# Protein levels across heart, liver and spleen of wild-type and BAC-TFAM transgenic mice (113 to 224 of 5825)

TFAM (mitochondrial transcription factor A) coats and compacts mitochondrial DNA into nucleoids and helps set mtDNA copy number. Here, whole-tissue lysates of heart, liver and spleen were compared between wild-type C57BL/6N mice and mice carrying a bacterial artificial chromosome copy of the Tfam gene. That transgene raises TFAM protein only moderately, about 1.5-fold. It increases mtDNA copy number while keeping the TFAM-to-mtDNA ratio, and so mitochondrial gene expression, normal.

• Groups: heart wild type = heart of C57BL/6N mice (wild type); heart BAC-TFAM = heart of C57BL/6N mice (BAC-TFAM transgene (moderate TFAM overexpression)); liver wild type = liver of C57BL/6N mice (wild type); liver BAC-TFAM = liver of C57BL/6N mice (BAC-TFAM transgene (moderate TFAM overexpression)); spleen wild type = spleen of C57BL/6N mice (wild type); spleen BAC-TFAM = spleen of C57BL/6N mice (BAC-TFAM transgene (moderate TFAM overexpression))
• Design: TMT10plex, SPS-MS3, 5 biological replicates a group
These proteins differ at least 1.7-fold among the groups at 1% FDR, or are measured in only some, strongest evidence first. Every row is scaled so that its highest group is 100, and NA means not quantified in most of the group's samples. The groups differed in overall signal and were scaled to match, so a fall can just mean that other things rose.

| Gene | Name | heart wild type | heart BAC-TFAM | liver wild type | liver BAC-TFAM | spleen wild type | spleen BAC-TFAM |
| --- | --- | --- | --- | --- | --- | --- | --- |
| Akr1c13 | Aldo-keto reductase family 1 member C13 | <1 | <1 | 100 | 99 | 6 | 6 |
| Lss | Lanosterol synthase | NA | NA | 90 | 100 | <1 | <1 |
| Sds | L-serine dehydratase/L-threonine deaminase | <1 | <1 | 87 | 100 | NA | NA |
| Taf3 | Transcription initiation factor TFIID subunit 3 | <1 | <1 | 36 | 35 | 97 | 100 |
| Ank2 | Ankyrin 2, brain | 99 | 100 | 1 | <1 | 1 | 1 |
| Gpsm1 | G-protein-signaling modulator 1 | 87 | 100 | NA | NA | <1 | <1 |
| Fmo1 | Flavin-containing monooxygenase 1 | 17 | 16 | 88 | 100 | <1 | <1 |
| Tbc1d4 | TBC1 domain family member 4 | 100 | 90 | <1 | <1 | 11 | 9 |
| Cul4b | Cullin-4B | <1 | <1 | 99 | 100 | 92 | 91 |
| Tmod1 | Tropomodulin-1 | 97 | 100 | <1 | <1 | 8 | 8 |
| Dst | Dystonin | 97 | 100 | 3 | 3 | 2 | 2 |
| Fabp1 | Fatty acid-binding protein, liver | <1 | <1 | 87 | 100 | 1 | <1 |
| Gcom1 |  | 92 | 100 | <1 | <1 | 1 | 1 |
| Zfyve19 | Abscission/NoCut checkpoint regulator | <1 | <1 | 96 | 100 | 48 | 52 |
| Septin1 | Septin-1 | <1 | <1 | NA | NA | 100 | 89 |
| Mta3 | Metastasis-associated protein MTA3 | <1 | <1 | 16 | 18 | 90 | 100 |
| Cps1 | Carbamoyl-phosphate synthase [ammonia], mitochondrial | NA | NA | 100 | 96 | <1 | <1 |
| Coq3 | Ubiquinone biosynthesis O-methyltransferase, mitochondrial | 86 | 100 | 17 | 16 | 2 | 2 |
| Msrb2 | Methionine-R-sulfoxide reductase B2, mitochondrial | 100 | 95 | 8 | 7 | <1 | <1 |
| Smap1 | Stromal membrane-associated protein 1 | <1 | <1 | 67 | 68 | 98 | 100 |
| Myo1f | Unconventional myosin-If | <1 | <1 | 3 | 3 | 98 | 100 |
| Echdc3 | Enoyl-CoA hydratase domain-containing protein 3, mitochondrial | 14 | 14 | 76 | 100 | <1 | <1 |
| Dmd | Dystrophin | 89 | 100 | 2 | 2 | 1 | 1 |
| Prpsap2 | Phosphoribosyl pyrophosphate synthase-associated protein 2 | 1 | <1 | 28 | 31 | 98 | 100 |
| Uaca | Uveal autoantigen with coiled-coil domains and ankyrin repeats | 100 | 100 | 36 | 33 | <1 | <1 |
| Ltbp1 | Latent-transforming growth factor beta-binding protein 1 | 68 | 66 | <1 | <1 | 100 | 83 |
| Iqgap2 | Ras GTPase-activating-like protein IQGAP2 | <1 | <1 | 95 | 100 | 10 | 11 |
| Ints6 | Integrator complex subunit 6 | <1 | <1 | 49 | 53 | 95 | 100 |
| Myh3 | Myosin-3 | 84 | 100 | <1 | <1 | <1 | <1 |
| Eml1 | Echinoderm microtubule-associated protein-like 1 | 99 | 100 | 1 | 1 | 5 | 4 |
| Thoc5 | THO complex subunit 5 homolog | <1 | <1 | 2 | 2 | 90 | 100 |
| Abcd3 | ATP-binding cassette sub-family D member 3 | 11 | 14 | 88 | 100 | <1 | <1 |
| Acadm | Medium-chain specific acyl-CoA dehydrogenase, mitochondrial | 88 | 100 | 10 | 10 | 2 | 2 |
| Coq9 | Ubiquinone biosynthesis protein COQ9, mitochondrial | 80 | 100 | 15 | 14 | <1 | <1 |
| Pdp1 | [Pyruvate dehydrogenase [acetyl-transferring]]-phosphatase 1, mitochondrial | 87 | 100 | <1 | <1 | 5 | 5 |
| Aars2 | Alanine--tRNA ligase, mitochondrial | 98 | 100 | 35 | 33 | 1 | 1 |
| Smchd1 | Structural maintenance of chromosomes flexible hinge domain-containing protein 1 | 6 | 6 | 2 | 2 | 94 | 100 |
| Pck1 | Phosphoenolpyruvate carboxykinase, cytosolic [GTP] | NA | NA | 100 | 69 | <1 | <1 |
| Ptpn18 | Tyrosine-protein phosphatase non-receptor type 18 | 9 | 9 | <1 | <1 | 93 | 100 |
| Tgfb1 | Transforming growth factor beta-1 proprotein | NA | NA | <1 | <1 | 100 | 98 |
| Ddah1 | N(G),N(G)-dimethylarginine dimethylaminohydrolase 1 | 2 | 2 | 75 | 100 | 1 | <1 |
| Rtn4ip1 | NAD(P)H oxidoreductase RTN4IP1, mitochondrial | 89 | 100 | 13 | 12 | 2 | 2 |
| Ndufa4 | Cytochrome c oxidase subunit NDUFA4 | 96 | 100 | 8 | 7 | <1 | <1 |
| Atp1b1 | Sodium/potassium-transporting ATPase subunit beta-1 | 98 | 100 | 23 | 25 | <1 | <1 |
| Rasa4 | Ras GTPase-activating protein 4 | <1 | <1 | NA | NA | 91 | 100 |
| Tpm1 | Tropomyosin alpha-1 chain | 100 | 91 | 1 | 1 | 2 | 2 |
| Brd1 | Bromodomain-containing protein 1 | 18 | 19 | <1 | NA | 100 | 97 |
| Apbb1ip | Amyloid beta A4 precursor protein-binding family B member 1-interacting protein | <1 | <1 | <1 | <1 | 100 | 92 |
| Tha1 | L-threonine aldolase | 85 | 100 | 31 | 32 | 1 | 1 |
| Pam | Peptidyl-glycine alpha-amidating monooxygenase | 100 | 78 | NA | NA | <1 | <1 |
| Rpain | RPA-interacting protein | 3 | 2 | 100 | 99 | NA | <1 |
| Lpl | Lipoprotein lipase | 100 | 99 | 3 | 3 | 1 | 1 |
| Aldob | Fructose-bisphosphate aldolase B | 2 | 2 | 89 | 100 | <1 | 1 |
| Sp110 | Sp110 nuclear body protein | 4 | 4 | 1 | 1 | 96 | 100 |
| Rsf1 | Remodeling and spacing factor 1 | 1 | 1 | 19 | 18 | 88 | 100 |
| Papss1 | Bifunctional 3'-phosphoadenosine 5'-phosphosulfate synthase 1 | 1 | <1 | 7 | 10 | 95 | 100 |
| Mbd3 | Methyl-CpG-binding domain protein 3 | <1 | <1 | 23 | 21 | 100 | 82 |
| Lonp2 | Lon protease homolog 2, peroxisomal | 8 | 8 | 100 | 84 | 1 | 1 |
| Adh1 | Alcohol dehydrogenase 1 | 1 | 2 | 69 | 100 | <1 | <1 |
| Pkp2 | Plakophilin-2 | 100 | 93 | 8 | 9 | <1 | <1 |
| Syk | Tyrosine-protein kinase SYK | 13 | 13 | <1 | 1 | 88 | 100 |
| Cdh2 | Cadherin-2 | 100 | 97 | 37 | 38 | 1 | 2 |
| Tacc2 | Transforming, acidic coiled-coil containing protein 2 | 90 | 100 | 4 | 4 | 2 | 2 |
| Eefsec | Selenocysteine-specific elongation factor | 2 | 2 | 100 | 95 | 19 | 20 |
| Glrx2 | Glutaredoxin-2, mitochondrial | 100 | 90 | 25 | 23 | <1 | <1 |
| Mcm6 | DNA replication licensing factor MCM6 | <1 | <1 | <1 | <1 | 100 | 66 |
| Phldb1 | Pleckstrin homology-like domain family B member 1 | 95 | 100 | 1 | 1 | 10 | 10 |
| Cyth4 | Cytohesin-4 | 2 | 1 | 1 | 1 | 94 | 100 |
| Rps6ka4 | Ribosomal protein S6 kinase alpha-4 | 5 | 5 | 1 | 1 | 89 | 100 |
| Nipsnap2 | Protein NipSnap homolog 2 | 91 | 100 | <1 | <1 | 1 | 2 |
| Prr14 | Proline-rich protein 14 | 10 | 10 | <1 | 1 | 100 | 100 |
| Acsm5 | Acyl-coenzyme A synthetase ACSM5, mitochondrial | 2 | 2 | 100 | 93 | <1 | <1 |
| Prob1 | Proline rich basic protein 1 | 100 | 99 | <1 | <1 | NA | NA |
| Baz1a | Bromodomain adjacent to zinc finger domain protein 1A | 1 | 1 | 4 | 4 | 93 | 100 |
| Smtn | Smoothelin | 100 | 84 | 1 | 1 | 37 | 36 |
| Obsl1 | Obscurin-like protein 1 | 100 | 95 | NA | NA | <1 | <1 |
| Rab3a | Ras-related protein Rab-3A | 100 | 94 | NA | NA | <1 | <1 |
| Scyl2 | SCY1-like protein 2 | 2 | 1 | 100 | 94 | 40 | 36 |
| Tap1 | Antigen peptide transporter 1 | <1 | <1 | 3 | 3 | 91 | 100 |
| Agl | Glycogen debranching enzyme | 94 | 89 | 66 | 100 | <1 | 1 |
| Sec24a | Protein transport protein Sec24A | <1 | <1 | 100 | 86 | 7 | 7 |
| Insr | Insulin receptor | 19 | 20 | 90 | 100 | 1 | 1 |
| Bckdha | 2-oxoisovalerate dehydrogenase subunit alpha, mitochondrial | 74 | 100 | 72 | 72 | 1 | 2 |
| Pc | Pyruvate carboxylase, mitochondrial | 33 | 32 | 100 | 97 | 2 | 2 |
| Tapbp | Tapasin | 1 | 1 | 33 | 36 | 90 | 100 |
| Kank1 | KN motif and ankyrin repeat domains 1 | 45 | 44 | 100 | 89 | <1 | <1 |
| Aspn | Asporin | 100 | 96 | <1 | 1 | 10 | 11 |
| Ppp1r13l | RelA-associated inhibitor | 99 | 100 | <1 | <1 | NA | NA |
| Acad11 | Acyl-CoA dehydrogenase family member 11 | 50 | 55 | 74 | 100 | <1 | <1 |
| Pla2g15 | Lysosomal phospholipase A and acyltransferase | <1 | 1 | 87 | 100 | 84 | 98 |
| Dchs1 | Protocadherin-16 | <1 | <1 | <1 | <1 | 99 | 100 |
| Bcl7b | B-cell CLL/lymphoma 7 protein family member B | 9 | 10 | <1 | <1 | 100 | 91 |
| Uqcr10 | Cytochrome b-c1 complex subunit 9 | 74 | 100 | 3 | 3 | 1 | 1 |
| Arhgap25 | Rho GTPase-activating protein 25 | 2 | 2 | 3 | 4 | 97 | 100 |
| Cspg4 | Chondroitin sulfate proteoglycan 4 | 100 | 95 | NA | NA | <1 | <1 |
| Ass1 | Argininosuccinate synthase | <1 | <1 | 97 | 100 | 3 | 3 |
| Mtss1 | Protein MTSS 1 | <1 | 1 | 99 | 100 | 42 | 41 |
| Actn2 | Alpha-actinin-2 | 68 | 100 | <1 | <1 | 1 | 2 |
| Plek | Pleckstrin | 15 | 15 | <1 | <1 | 86 | 100 |
| Hmgcs1 | Hydroxymethylglutaryl-CoA synthase, cytoplasmic | <1 | <1 | 65 | 100 | 4 | 4 |
| Asl | Argininosuccinate lyase | <1 | 1 | 89 | 100 | 5 | 5 |
| Utp3 | Something about silencing protein 10 | NA | <1 | 26 | 19 | 93 | 100 |
| Mrpl39 | Large ribosomal subunit protein mL39 | 95 | 100 | 93 | 89 | 2 | 3 |
| Suox | Sulfite oxidase, mitochondrial | 66 | 100 | 39 | 50 | <1 | <1 |
| Cav1 | Caveolin-1 | 97 | 100 | <1 | <1 | 11 | 14 |
| Cr2 | Complement receptor type 2 | 1 | 2 | 1 | 1 | 84 | 100 |
| Sfxn2 | Sideroflexin-2 | NA | NA | 100 | 87 | <1 | <1 |
| Plcd1 | 1-phosphatidylinositol 4,5-bisphosphate phosphodiesterase delta-1 | 80 | 100 | <1 | 1 | 9 | 11 |
| Reps2 | RalBP1-associated Eps domain-containing protein 2 | NA | NA | 100 | 87 | 1 | 1 |
| Stk4 | Serine/threonine-protein kinase 4 | 2 | 3 | 17 | 19 | 98 | 100 |
| Irak4 | Interleukin-1 receptor-associated kinase 4 | 2 | 1 | 31 | 30 | 96 | 100 |
| Tes | Testin | 6 | 5 | 1 | 1 | 100 | 98 |